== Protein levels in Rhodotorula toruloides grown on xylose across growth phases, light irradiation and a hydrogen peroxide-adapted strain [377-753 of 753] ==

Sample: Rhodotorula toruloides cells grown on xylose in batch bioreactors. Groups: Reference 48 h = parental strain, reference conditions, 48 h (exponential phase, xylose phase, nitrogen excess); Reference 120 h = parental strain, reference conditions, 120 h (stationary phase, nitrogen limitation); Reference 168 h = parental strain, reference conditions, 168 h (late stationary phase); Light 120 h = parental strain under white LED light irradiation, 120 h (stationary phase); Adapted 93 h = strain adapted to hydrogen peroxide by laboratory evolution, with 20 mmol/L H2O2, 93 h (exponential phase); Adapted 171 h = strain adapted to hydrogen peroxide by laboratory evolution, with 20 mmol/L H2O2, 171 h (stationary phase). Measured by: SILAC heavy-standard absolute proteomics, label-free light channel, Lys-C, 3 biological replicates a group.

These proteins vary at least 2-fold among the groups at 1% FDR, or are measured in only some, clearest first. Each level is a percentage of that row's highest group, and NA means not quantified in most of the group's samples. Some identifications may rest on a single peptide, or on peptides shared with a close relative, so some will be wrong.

gene	name	Reference 48 h	Reference 120 h	Reference 168 h	Light 120 h	Adapted 93 h	Adapted 171 h
RHTO_05496	Signal sequence receptor alpha chain	51	33	40	41	100	59
RHTO_05404	Phenylacetyl-CoA ligase	100	79	84	69	76	48
RHTO_04540	Saccharopine dehydrogenase (NADP+, L-glutamate forming)	100	55	50	56	92	58
RHTO_00777	D-4,5 unsaturated beta-glucuronyl hydrolase, glycoside hydrolase family 88 protein	23	92	76	80	33	100
RHTO_04114	60S ribosomal protein l18	100	65	74	69	78	47
RHTO_02512	ADP-ribose pyrophosphatase	46	84	93	95	55	100
RHTO_01498	Cystathionine gamma-lyase	100	17	NA	NA	81	NA
RHTO_04904	Large subunit ribosomal protein L4	100	42	38	45	81	48
RHTO_03913	Monoglyceride lipase, YJU3-like protein	43	100	79	90	47	67
RHTO_03457	von Willebrand factor, type A domain containing protein	47	88	100	89	50	76
RHTO_01443	Peptide alpha-N-acetyltransferase	100	58	54	58	80	48
RHTO_07734	Histone H2A	44	95	100	87	52	65
RHTO_03967	60S ribosomal protein L36	100	83	87	79	82	50
RHTO_04463	Phosphoketolase	50	95	90	100	58	97
RHTO_07244	Mitochondrial small subunit ribosomal protein S28	100	45	39	36	86	44
RHTO_06933	Sphingolipid C9-methyltransferase	100	56	63	55	85	44
RHTO_07462	ATP-dependent rna helicase dbp2	100	53	47	55	79	53
RHTO_01663	General transcription and DNA repair factor IIH	33	75	100	86	35	63
RHTO_03179	Proteophosphoglycan ppg4	34	NA	100	85	33	62
RHTO_07088	Eukaryotic translation initiation factor 3 subunit D	100	49	48	50	86	49
RHTO_06598	Eukaryotic translation initiation factor 3 subunit K	100	41	43	40	81	40
RHTO_04926	Mitochondrial ribosomal protein subunit Rsm25	100	47	40	48	93	49
RHTO_03098	Alcohol dehydrogenase	29	93	100	82	54	56
RHTO_03740	60S ribosomal protein	100	38	43	34	80	42
RHTO_04741	ATP-dependent rna helicase ded1	100	37	31	41	70	35
RHTO_04324	Signal peptidase complex subunit 2	49	38	28	23	100	46
RHTO_01873	60S ribosomal protein l5	100	65	74	67	78	50
RHTO_06324	Kinetochore protein NDC80	100	49	34	47	100	43
RHTO_04400	Proteophosphoglycan ppg4	31	98	92	100	38	79
RHTO_02546	Aldo-keto reductase	100	56	49	55	84	43
RHTO_05527	Uncharacterized protein	19	65	76	60	46	100
RHTO_00856	Sterol 24-C-methyltransferase	41	61	58	56	53	100
RHTO_01090	Oxidoreductase,Oxoglutarate/iron-dependent oxygenase family	60	72	90	55	32	100
RHTO_05195	Uncharacterized protein	100	43	38	42	100	45
RHTO_05035	60S ribosomal protein l43	100	83	89	81	81	50
RHTO_03032	Indole-3-acetaldehyde reductase (NADPH)	100	49	43	47	81	44
RHTO_01574	C2H2 finger and ankyrin domain protein	100	41	31	32	57	30
RHTO_01494	L-aminoadipate-semialdehyde dehydrogenase	100	49	50	52	83	47
RHTO_05917	60S ribosomal protein l2	100	67	73	70	79	48
RHTO_05923	DNA polymerase alpha subunit B	100	NA	25	NA	71	NA
RHTO_00637	Translocation protein SEC62	85	45	42	41	100	53
RHTO_03435	Preprotein translocase subunit YidC	98	41	49	44	100	55
RHTO_04852	Peptide hydrolase	94	50	45	52	100	61
RHTO_06877	rRNA processing protein	55	86	100	89	42	71
RHTO_05617	60S ribosomal protein l11	100	68	75	66	79	49
RHTO_05368	40S ribosomal protein S26	100	76	96	83	85	47
RHTO_03939	Cytokinin riboside 5-monophosphate phosphoribohydrolase LOG family protein	100	39	39	48	89	59
RHTO_07868	60S ribosomal protein l2	100	69	75	70	79	49
RHTO_02144	37S ribosomal protein s5	100	43	49	45	87	41
RHTO_06989	Peptide hydrolase	40	90	85	100	48	89
RHTO_06981	50S ribosomal protein l19	100	43	49	47	77	52
RHTO_07127	Glyoxylate pathway regulator	86	61	54	56	100	40
RHTO_05712	Beta-1,3-mannanase	88	65	40	72	100	74
RHTO_04169	L-serine dehydratase	99	48	40	40	100	39
RHTO_01417	NAD(P)-binding protein	NA	100	84	47	21	95
RHTO_02848	3-ketoacyl-CoA thiolase (POT1)	74	46	43	49	100	91
RHTO_02828	mRNA processing-related protein	90	38	36	38	100	66
RHTO_04588	Mitochondrial import inner membrane translocase subunit TIM44	80	45	45	46	100	72
RHTO_06583	Uncharacterized protein	37	87	86	83	38	100
RHTO_06490	Carboxylesterase type B	51	99	83	100	46	98
RHTO_06682	RNA helicase	100	46	49	40	79	59
RHTO_02129	Zinc finger, ZPR1-type protein	49	51	43	53	64	100
RHTO_07979	DNA primase large subunit	100	36	31	40	78	35
RHTO_02564	Multifunctional tryptophan biosynthesis protein	100	49	48	51	93	50
RHTO_02712	NAD dependent oxidoreductase	50	60	60	61	86	100
RHTO_01161	Uncharacterized protein	43	87	95	88	60	100
RHTO_00098	Pyruvate decarboxylase	48	77	74	77	61	100
RHTO_05517	60S ribosomal protein l6	100	64	71	67	78	49
RHTO_04071	NAD-dependent epimerase/dehydratase	61	33	21	31	100	53
RHTO_04820	Protein Hgh1	100	40	49	49	73	52
RHTO_00638	Condensin complex subunit 1	100	NA	NA	26	80	NA
RHTO_05350	F-box domain, cyclin-like domain containing protein	45	94	100	95	59	96
RHTO_02032	Fatty acid synthase subunit beta, fungi type	35	76	43	79	53	100
RHTO_03177	Ribosome biogenesis protein RPF2	55	84	100	81	46	66
RHTO_05722	DNA-directed RNA polymerase subunit	34	100	96	91	34	73
RHTO_00893	Low temperature viability protein	100	NA	42	34	72	30
RHTO_07311	Nuclear GTP-binding protein	56	99	100	89	45	68
RHTO_03596	Oxidoreductase,Oxoglutarate/iron-dependent oxygenase family	37	83	100	89	34	100
RHTO_06254	Histidinol-phosphate transaminase	100	52	41	52	71	50
RHTO_07202	Inosine triphosphate pyrophosphatase	100	45	33	42	57	34
RHTO_06113	Cysteine synthase	100	49	50	54	81	67
RHTO_06812	AMFR protein	59	48	43	47	100	97
RHTO_00469	60S ribosomal protein l34	100	82	91	87	82	49
RHTO_06900	Metallo-beta-lactamase domain containing protein	50	93	94	87	57	100
RHTO_06407	TEA domain family protein	35	68	65	62	51	100
RHTO_06633	Ribosomal large subunit assembly and maintenance-related protein	60	86	100	87	43	75
RHTO_05338	Pumilio RNA binding protein	100	60	45	60	85	54
RHTO_06973	Protein of chaperonin Cpn60 family	85	56	65	48	100	86
RHTO_04955	Amidase	16	45	58	59	NA	100
RHTO_05506	S-adenosylmethionine decarboxylase	63	52	39	51	100	74
RHTO_04048	60S ribosomal protein l24	100	81	87	83	78	50
RHTO_04202	TPR repeat containing protein	100	32	35	41	82	35
RHTO_03931	Patatin-like phospholipase domain-containing protein	37	81	100	75	49	94
RHTO_04357	Pre-mrna splicing factor 24	68	54	52	47	100	83
RHTO_02034	Translation Initiation factor eIF-4e-like domain protein	47	81	96	75	79	100
RHTO_02671	Arginyl-tRNA synthetase	89	52	54	50	100	65
RHTO_01801	Uncharacterized protein	38	96	59	100	41	97
RHTO_00217	Pyridoxamine 5-phosphate oxidase-like protein	40	93	87	97	53	100
RHTO_05526	Proteophosphoglycan ppg4	38	21	38	59	53	100
RHTO_01035	TPR domain containing protein	100	NA	66	58	80	44
RHTO_05713	SUMO-activating enzyme subunit 1	100	50	54	48	85	48
RHTO_04103	1-aminocyclopropane-1-carboxylate synthase	100	52	49	51	88	52
RHTO_03068	Rsm24p	100	55	51	53	95	47
RHTO_05261	V-type proton ATPase subunit F	31	78	86	100	56	94
RHTO_06338	Oxidoreductase,Oxoglutarate/iron-dependent oxygenase family	47	85	88	76	35	100
RHTO_06958	Alpha 1,3-glucosidase, glycoside hydrolase family 31 protein	100	51	46	49	100	58
RHTO_00410	50S ribosomal protein l15	100	44	53	47	81	51
RHTO_07374	30S ribosomal protein s13	100	54	48	50	87	46
RHTO_01203	Metacaspase CasA	48	81	100	99	49	85
RHTO_07229	SGT1 family protein	100	NA	40	36	91	35
RHTO_02614	Hyaluronan/mRNA-binding protein	100	63	66	65	84	49
RHTO_06352	D-lactate dehydrogenase	100	49	47	57	85	56
RHTO_07180	NADPH dehydrogenase	58	66	43	83	83	100
RHTO_05579	D-arabinose 1-dehydrogenase	100	45	36	44	86	57
RHTO_00349	Oxaloacetate carrier	100	48	37	48	77	50
RHTO_00192	Carboxypeptidase	46	95	96	85	63	100
RHTO_03160	A-pheromone processing metallopeptidase ste23	75	58	47	55	100	94
RHTO_02167	Mitochondrial carrier protein	100	51	44	47	83	48
RHTO_00236	UDP-glucose:glycoprotein glucosyltransferase	100	41	34	38	97	33
RHTO_05221	Glutathione S-transferase	40	100	95	92	61	86
BNA1	3-hydroxyanthranilate 3,4-dioxygenase	50	81	73	85	62	100
RHTO_05137	Mitochondrial small subunit ribosomal protein S5e	100	50	53	55	91	57
RHTO_07869	Protein arginine N-methyltransferase 3	100	44	35	39	48	37
RHTO_08097	Aspartate kinase	100	56	57	57	94	49
RHTO_01714	Long-chain fatty alcohol oxidase, FAO1	77	63	17	87	50	100
RHTO_07772	G-protein complex beta subunit	100	65	69	69	75	47
RHTO_07754	Serine/threonine-protein kinase RIO1	100	59	45	44	83	55
RHTO_05973	Translocation protein SEC72	43	32	41	34	100	46
RHTO_00503	Proteophosphoglycan ppg4	22	65	57	41	32	100
RHTO_06107	Cytochrome b5	88	41	63	43	100	56
RHTO_07730	Glucooligosaccharide oxidase	32	75	87	92	51	100
RHTO_03696	Small subunit ribosomal protein S16	100	46	52	50	79	48
RHTO_01775	Glutamyl-trna synthetase	57	92	93	94	45	100
RHTO_05280	1,3-beta-glucan synthase, glycosyltransferase family 48 protein	100	61	50	61	80	40
RHTO_04480	Mitochondrial small subunit ribosomal protein S8	100	52	50	55	97	54
RHTO_03783	Phosphatidyl-N-methylethanolamine N-methyltransferase	43	82	100	85	74	77
RHTO_01154	Prenylcysteine oxidase	48	74	79	89	51	100
RHTO_03502	Translocation protein SEC63	90	58	54	48	100	53
RHTO_02930	Proteophosphoglycan 5	86	49	52	44	100	58
RHTO_01858	Translation machinery associated TMA7	39	94	100	100	42	98
RHTO_04931	DNA-directed RNA polymerase subunit beta	56	100	99	91	48	89
RHTO_04302	Dephospho-CoA kinase	49	88	89	75	53	100
RHTO_06466	Casein kinase II subunit alpha	58	38	NA	41	100	44
RHTO_02108	Protein of uncharacterized protein family UPF0662	41	55	81	67	61	100
RHTO_04610	DUF155 domain-containing protein	75	39	44	33	100	60
RHTO_05831	2-hydroxyacid dehydrogenase	100	63	40	50	74	43
RHTO_05356	Carboxymethylenebutenolidase	91	49	51	50	100	52
RHTO_02653	Histone H5 family protein	20	66	100	40	29	73
RHTO_05371	Smr domain-containing protein	53	78	100	89	41	60
RHTO_07640	Mitochondrial large subunit ribosomal protein L4	100	45	52	50	88	58
RHTO_03737	60S ribosomal protein L20	100	67	71	71	82	49
RHTO_08066	Protein of gelsolin famlily	55	83	87	100	49	66
RHTO_04641	DUF250 domain containing membrane protein	83	61	44	51	100	60
RHTO_05578	Glutathione transferase omega-1	100	37	39	44	100	42
RHTO_07835	Protein phosphatase 2c	50	97	91	91	87	100
RHTO_05150	Protein of carbonic anhydrase family	53	49	49	53	94	100
RHTO_05484	Sterol transfer protein	32	64	53	55	61	100
RHTO_03493	Cytochrome oxidase complex assembly protein	100	50	50	53	89	56
RHTO_01745	Squalene monooxygenase	100	NA	NA	42	90	36
RHTO_05756	50S ribosomal protein l17	100	55	49	50	95	51
RHTO_03609	Sterol carrier protein 2	81	89	100	93	85	49
RHTO_00734	4-nitrophenylphosphatase	66	35	39	40	100	56
RHTO_08033	Protein YOP1	43	86	100	89	61	91
RHTO_02085	ATP-dependent Clp protease proteolytic subunit	71	49	54	62	100	88
RHTO_02003	Alpha/beta hydrolase	55	49	52	56	95	100
RHTO_05958	Enoyl reductase	58	34	42	30	100	60
RHTO_03864	Amidase family protein	40	100	86	74	23	61
RHTO_00058	Long-chain acyl-CoA synthetase	48	90	100	87	69	77
RHTO_04262	DNA-directed RNA polymerase subunit	37	100	88	80	39	NA
RHTO_04505	Structural maintenance of chromosome 4	100	NA	NA	27	74	34
RHTO_06360	Oxysterol-binding protein	50	99	100	94	49	89
RHTO_00142	Pre-mRNA-splicing factor ATP-dependent RNA helicase PRP16	100	51	53	48	70	43
RHTO_01286	SWIB complex BAF60b domain-containing protein	34	86	100	75	47	83
RHTO_03628	Short-chain dehydrogenase/reductase SDR family protein	28	48	61	55	71	100
RHTO_05248	Arp2/3 complex subunit Arc16	34	63	94	100	26	60
RHTO_07280	Protein yippee-like	46	100	82	98	62	88
RHTO_02744	50S ribosomal protein l3	100	49	43	43	78	53
RHTO_08048	Glycoside hydrolase, family 5	59	100	98	98	48	78
RHTO_03059	2-oxoisovalerate dehydrogenase E1 component, beta subunit	77	53	53	51	100	48
RHTO_00239	dCMP deaminase	100	37	41	35	NA	NA
RHTO_05111	WD repeat protein, G protein beta subunit-like protein	57	97	100	94	49	83
RHTO_03089	GAF domain-like protein	100	62	60	54	87	49
RHTO_07168	Heat shock factor (HSF)-type transcription factor	47	83	100	79	44	71
RHTO_05723	Translation protein SH3-like domain protein	100	47	41	55	90	51
RHTO_03220	Mitochondrial ribosomal small-subunit protein Mrp51	100	50	40	35	77	36
RHTO_01953	Uncharacterized protein	NA	42	97	100	26	67
RHTO_05176	C-3 sterol dehydrogenase	100	52	55	52	90	49
RHTO_01003	Proteophosphoglycan 5	91	34	35	37	100	47
RHTO_01311	Hydroxyacid-oxoacid transhydrogenase	47	82	73	92	68	100
RHTO_04517	GNAT family acetyltransferase	100	40	NA	36	65	31
RHTO_05140	Glycosyltransferase family 69 protein	79	41	61	40	100	68
RHTO_03637	40S ribosomal protein s9	100	67	80	77	76	50
RHTO_02714	Ras-related GTP-binding protein A	NA	100	89	75	35	93
RHTO_05025	Isochorismatase-like domain containing protein	46	40	48	54	88	100
RHTO_03895	Chorismate mutase	57	60	100	85	30	86
RHTO_04548	Uncharacterized protein	26	57	85	58	39	100
RHTO_02721	Mitochondrial protein	49	77	83	78	77	100
RHTO_02938	Sphingosine hydroxylase	NA	67	44	51	100	63
RHTO_04971	Medium-chain-acyl-CoA dehydrogenase	60	72	100	96	46	71
RHTO_04134	Trimethyllysine dioxygenase	78	51	49	55	98	100
RHTO_01805	60S ribosomal protein l3	100	47	53	46	84	60
RHTO_02596	Beta-1,3-N-acetylglucosaminyltransferase, glycosyltransferase family 49 protein	51	80	84	100	50	70
RHTO_06833	Cytochrome P450, family 3, subfamily A	48	59	76	59	86	100
RHTO_02962	ATP-dependent metalloendopeptidase	76	56	49	62	100	66
RHTO_00355	Protein arginine N-methyltransferase	100	41	38	65	61	41
RHTO_04294	Actin polymerization protein	100	53	60	47	66	49
RHTO_01238	Endophilin-A	47	89	95	100	66	90
RHTO_01677	Memo-related protein	47	100	85	86	46	69
RHTO_04974	Cold-shock DNA-binding domain containing protein	49	100	100	92	54	87
RHTO_00061	Mannan endo-1,4-beta-mannosidase, glycoside hydrolase family 5 protein	100	NA	28	NA	83	NA
RHTO_05498	Exportin-T	68	26	27	36	100	49
RHTO_03970	50S ribosomal protein l22	100	48	49	46	78	59
RHTO_07138	Sterol 3-beta-glucosyltransferase	32	94	100	84	84	79
RHTO_01250	DNA repair protein rad8	100	46	28	59	83	62
RHTO_00606	Aldo-keto reductase	66	77	72	100	51	40
RHTO_04441	Uncharacterized protein	NA	75	80	53	29	100
RHTO_06285	Voltage gated chloride channel domain-containing protein	100	47	48	50	69	52
RHTO_04045	3-hydroxy-3-methylglutaryl coenzyme A reductase	100	55	44	55	91	50
RHTO_08062	Dihydroxy-acid dehydratase	51	90	88	100	63	42
RHTO_07686	Fatty acid oxygenase PpoA	46	76	100	76	63	75
RHTO_03663	50S ribosomal protein L10	100	51	50	52	76	57
RHTO_04360	Zinc finger, PHD-type protein	45	65	66	62	66	100
RHTO_01350	Urea carboxylase / allophanate hydrolase	30	41	39	40	44	100
RHTO_05902	Glycosyltransferase family 2 protein	89	60	31	55	100	38
RHTO_01376	Vesicle-associated membrane protein 4, synaptobrevin	38	54	49	58	63	100
RHTO_00414	DJ-1 family protein	94	55	54	52	100	47
RHTO_04348	Cytochrome b mrna processing protein, CBP4	39	48	49	50	73	100
RHTO_02790	DUF250 domain contaning protein	100	65	46	64	99	85
RHTO_06731	Proteophosphoglycan ppg4	52	46	44	45	76	100
RHTO_00274	Thiopurine S-methyltransferase	71	95	100	98	46	74
RHTO_03042	Eukaryotic translation initiation factor 3 subunit 1	70	50	49	44	100	60
RHTO_01996	Uridine kinase	46	63	79	64	61	100
RHTO_05241	Uncharacterized protein	51	95	100	96	44	78
RHTO_05627	Peripilin-like protein	27	33	40	52	25	100
RHTO_05726	Ser/Thr protein phosphatase family protein	100	66	60	63	80	46
RHTO_03195	A-pheromone processing metallopeptidase ste23	88	NA	NA	NA	100	30
RHTO_02409	Subtilisin-like protease	45	53	100	66	25	85
RHTO_01512	Arylalkylamine N-acetyltransferase	100	NA	NA	NA	87	31
RHTO_04590	DUF2235 family protein	33	70	85	72	62	100
RHTO_06386	NADH-ubiquinone oxidoreductase	46	94	81	100	59	68
RHTO_00505	RNAPII degradation factor Def1	100	65	66	67	86	50
RHTO_03521	Glutamate-rich WD repeat containing protein	100	52	47	52	74	49
RHTO_05379	DUF952 domain protein	41	100	66	80	36	70
RHTO_05943	Sulfhydryl oxidase	28	71	100	66	40	84
RHTO_04520	Ras-related protein Rab-18	45	65	93	83	68	100
RHTO_02047	5-aminolevulinate synthase	48	83	64	51	62	100
RHTO_00831	DNA polymerase gamma subunit 1	53	61	37	42	84	100
RHTO_07569	Glutathione S-transferase	94	42	45	81	100	72
RHTO_06002	Delta(3,5)-Delta(2,4)-dienoyl-CoA isomerase	82	100	96	84	53	47
RHTO_03467	DUF985 and Cupin, RmlC-type domain protein	29	100	58	41	28	39
RHTO_03646	Glycerol-3-phosphate-acyltransferase	100	58	45	63	89	NA
RHTO_01166	Peroxisomal membrane protein Pmp47	100	74	82	65	78	46
RHTO_05892	Uncharacterized protein	48	72	86	65	100	83
RHTO_07207	Nucleolar protein 14	60	82	100	81	43	85
RHTO_05515	Alpha/beta hydrolase, epoxide hydrolase-like protein	NA	50	48	59	34	100
RHTO_03769	8-amino-7-oxononanoate synthase	100	41	NA	NA	72	38
RHTO_02968	Chaperone regulator	69	53	55	49	100	76
RHTO_05770	Usp (Universal stress protein) family protein	42	85	100	93	53	75
RHTO_08029	NifU-like protein	81	40	54	52	100	65
RHTO_06124	CCR4-NOT transcription complex subunit 4	100	71	75	72	79	48
RHTO_00678	L-serine dehydratase	77	43	42	60	100	67
RHTO_04149	Uncharacterized protein	100	75	52	49	74	42
RHTO_00582	Histone chaperone domain CHZ domain protein	49	100	91	86	74	87
RHTO_06042	Formate dehydrogenase	100	71	80	82	97	50
RHTO_04631	Mitochondrial carrier protein	100	62	32	54	97	59
RHTO_05582	Beta-glucosidase	100	100	90	76	72	50
RHTO_08090	Xaa-pro aminopeptidase	53	82	58	100	39	56
RHTO_03069	Exostosin-like protein, glycosyltransferase family 47 protein	89	58	50	60	100	78
RHTO_03492	E3 SUMO-protein ligase nse2	100	69	49	64	89	93
RHTO_04502	Nuclear pore complex protein Nup205	100	61	67	60	85	49
RHTO_05351	F-box domain-containing protein	33	86	92	64	62	100
RHTO_00197	Medium-chain acyl-CoA synthetase	48	79	100	78	53	51
RHTO_04092	Type A von Willebrand factor and ATPase domain containing protein	100	46	52	75	86	36
RHTO_00218	Calcium/calmodulin-dependent protein kinase kinase	28	100	88	NA	NA	NA
LSM8	U6 snRNA-associated Sm-like protein LSm8	66	59	57	50	100	71
RHTO_06842	Peroxisomal 3,2-trans-enoyl-CoA isomerase	90	95	100	76	59	29
RHTO_02648	Indigoidine synthase A family protein	55	47	54	35	47	100
RHTO_01796	ATP-binding cassette, sub-family F, member 3	100	53	60	60	95	42
RHTO_02698	Aromatic-L-amino-acid decarboxylase	77	47	48	43	100	89
RHTO_05467	Histidine-specific methyltransferase SAM-dependent domain-containing protein	48	52	56	41	100	77
RHTO_06223	Extracellular matrix protein 14	36	84	88	100	32	90
RHTO_03384	Mitochondrial tricarboxylate transporter, citrate transporter	89	78	50	71	100	68
RHTO_06043	Aspartic-type endopeptidase	35	NA	100	NA	42	NA
RHTO_00624	Methionyl-tRNA formyltransferase	68	47	43	51	100	78
RHTO_05575	Ribosome biogenesis protein BMS1	54	100	95	90	45	87
RHTO_04417	GTPase inhibitor	90	35	NA	NA	100	NA
RHTO_07486	Thioredoxin	40	88	100	90	40	67
RHTO_02159	Protein-serine/threonine kinase	48	73	100	84	55	97
RHTO_00389	Uncharacterized protein	100	47	61	57	83	50
RHTO_05479	tRNA (guanine(26)-N(2))-dimethyltransferase	58	55	54	48	96	100
RHTO_05511	SnoaL-like domain-containing protein	NA	NA	NA	83	38	100
RHTO_01921	Metallo-beta-lactamase domain containing protein	54	100	92	80	50	90
RHTO_02853	Kinetochore-Ndc80 subunit Spc24	100	NA	35	NA	90	67
RHTO_00496	RIO kinase 2	100	51	52	53	91	50
RHTO_07483	Thymidylate synthase	100	38	NA	NA	87	42
RHTO_08169	Moybdenum cofactor oxidoreductase	41	81	100	75	NA	55
RHTO_05473	Outer membrane protein, beta-barrel domain containing protein	35	NA	NA	NA	100	75
RHTO_04288	Uncharacterized protein	41	88	100	85	53	100
RHTO_05266	DnaJ family protein	100	60	51	42	86	47
RHTO_00755	Cytochrome c oxidase subunit 7A	46	66	76	70	64	100
RHTO_01545	Calcium-activated chloride channel family protein	44	83	100	83	65	82
RHTO_00840	Glycosyltransferase family 32 protein	46	59	41	59	80	100
RHTO_02105	Serine-type peptidase	48	68	94	91	100	90
RHTO_01273	Uncharacterized protein	55	84	100	83	NA	44
RHTO_02978	Plasma membrane protein	35	85	83	81	62	100
RHTO_03636	Stress response protein NST1	100	59	62	55	82	41
PSD1	Phosphatidylserine decarboxylase proenzyme 1, mitochondrial	100	49	59	47	88	48
RHTO_03678	DNA-directed RNA polymerase	100	55	59	48	80	69
RHTO_08031	Septin	70	67	39	57	100	60
RHTO_03619	Mitochondrial import inner membrane translocase subunit TIM13	91	59	52	48	100	48
RHTO_00758	Mitochondrial large subunit ribosomal protein L49	100	37	39	47	84	52
RHTO_04495	Phospholipid/glycerol acyltransferase domain-containing protein	73	45	48	50	100	48
RHTO_06385	Uncharacterized protein	46	100	83	77	48	81
RHTO_03030	Sit4-associated protein	77	43	55	NA	100	52
RHTO_02741	CDP-diacylglycerol--inositol 3-phosphatidyltransferase	75	47	50	51	100	70
RHTO_06452	Uracil phosphoribosyltransferase	52	57	66	45	47	100
RHTO_00948	Alpha/beta hydrolase, epoxide hydrolase-like protein	41	80	100	65	50	49
RHTO_04491	NADPH:adrenodoxin oxidoreductase, mitochondrial	100	54	42	44	84	78
RHTO_07164	mRNA transport regulator (Mtr10)	100	63	63	58	74	47
RHTO_06483	Mitochondrial carrier protein	100	62	46	61	77	66
RHTO_04986	Protein phosphatase inhibitor 2	40	73	73	71	70	100
RHTO_05485	Lipase, GDSL domain containing protein, carbohydrate Esterase Family 16 protein	57	70	43	59	100	100
RHTO_02340	Uncharacterized protein	100	NA	35	43	87	38
RHTO_02969	Short-chain dehydrogenase/reductase SDR family protein	50	88	100	93	58	92
RHTO_07013	WD repeat and SOF domain-containing protein 1, WDSOF1	49	67	100	79	43	84
RHTO_01468	Vesicle-associated membrane protein 7	39	74	82	100	56	63
RHTO_02771	Protein of GFA family	53	61	45	55	97	100
RHTO_04869	Phenolic acid decarboxylase	38	77	100	89	50	70
RHTO_04929	Ribosome biogenesis protein NOP53	NA	85	71	100	37	80
RHTO_07254	DHX37 protein	61	87	100	83	45	76
RHTO_03243	Histone acetyltransferase	39	100	62	65	54	77
RHTO_05410	Nuclear protein SNF4	71	98	100	97	42	75
RHTO_04225	Oxoglutarate dehydrogenase (Succinyl-transferring)	100	55	49	51	87	53
RHTO_00701	TatD DNase family protein	74	NA	42	57	100	77
RHTO_00126	Mitochondrial processing peptidase	100	NA	46	51	84	53
RHTO_00785	CHCH domain protein	71	58	NA	48	100	70
RHTO_08035	Arrestin domain protein	47	60	73	85	40	100
RHTO_03556	DNA repair protein rad18	99	77	46	71	87	100
RHTO_01605	Cytochrome c oxidase, subunit VIa	57	100	78	98	44	61
RHTO_05661	Macrofage activating glycoprotein	100	100	78	73	75	44
RHTO_05584	Nuclear pore complex protein Nup160	100	64	62	67	83	48
RHTO_03714	von Willebrand factor, type A domain containing protein	40	72	100	88	46	72
RHTO_03725	Prefoldin subunit 3	100	NA	48	71	75	64
RHTO_08043	Glycoside hydrolase family 26 protein	88	NA	NA	NA	100	42
COQ5	2-methoxy-6-polyprenyl-1,4-benzoquinol methylase, mitochondrial	100	58	43	63	77	54
RHTO_03255	Two-component response regulator	44	88	76	79	63	100
RHTO_03414	Protein of caleosin family	NA	49	NA	100	98	91
RHTO_01078	SURF1-like protein	78	46	71	NA	100	56
RHTO_03374	U3 small nucleolar RNA-associated protein 10	100	55	63	47	82	64
RHTO_06980	Eukaryotic translation initiation factor	100	62	47	62	73	48
RHTO_03287	Methyltransferase type 11	66	NA	62	100	30	NA
RHTO_06793	MOSC domain containing protein	65	47	47	49	92	100
RHTO_02852	Double-strand siRNA ribonuclease	45	83	68	83	NA	100
RHTO_03508	Ubiquitin-conjugating enzyme E2 O	100	80	46	45	93	46
RHTO_03788	Carbohydrate esterase family 4 protein	NA	57	NA	NA	45	100
RHTO_01306	Gamma-glutamylcyclotransferase	99	73	48	60	NA	100
RHTO_04331	Peptidyl-prolyl cis-trans isomerase, cyclophilin-type	48	69	76	63	81	100
RHTO_04413	Phosphatidylethanolamine-binding protein PEBP	NA	73	81	46	23	100
RHTO_07673	Beta-ala-his dipeptidase	76	100	100	86	49	61
RHTO_06252	Short-chain dehydrogenase/reductase	80	100	45	67	68	61
RHTO_08118	Uncharacterized protein	49	95	100	NA	53	92
RHTO_02135	Histone-binding protein	NA	NA	48	NA	100	86
RHTO_06405	Galactose-1-phosphate uridylyltransferase	47	NA	NA	NA	100	87
RHTO_02149	V-type proton ATPase subunit G	50	64	83	100	48	87
RHTO_02754	Translocation protein	100	49	47	NA	65	NA
RHTO_04644	Fumarylacetoacetate hydrolase family protein	100	60	50	55	79	50
RHTO_06529	Uncharacterized protein	NA	82	100	83	52	88
RHTO_01932	DNA-directed RNA polymerase subunit	50	89	100	93	NA	62
RHTO_06401	Protein kinase domain-containing protein	29	100	40	44	30	NA
RHTO_00848	Uncharacterized protein	56	NA	NA	NA	100	NA
RHTO_06371	Nuclear cap-binding protein subunit 2	100	NA	62	84	79	73
RHTO_02405	DUF1772-domain-containing protein	48	50	NA	NA	50	100
RHTO_00586	Uncharacterized protein	NA	100	94	94	NA	73
RHTO_00990	Transcription initiation factor TFIIIB, Bdp1 subunit	NA	95	NA	100	NA	NA
RHTO_07967	Protein of Uncharacterized protein family SERF	99	100	NA	NA	NA	NA
RHTO_00921	U3 small nucleolar ribonucleoprotein IMP4	NA	NA	NA	100	NA	NA
RHTO_02910	Coiled-coil domain-containing protein 56	NA	NA	NA	NA	100	NA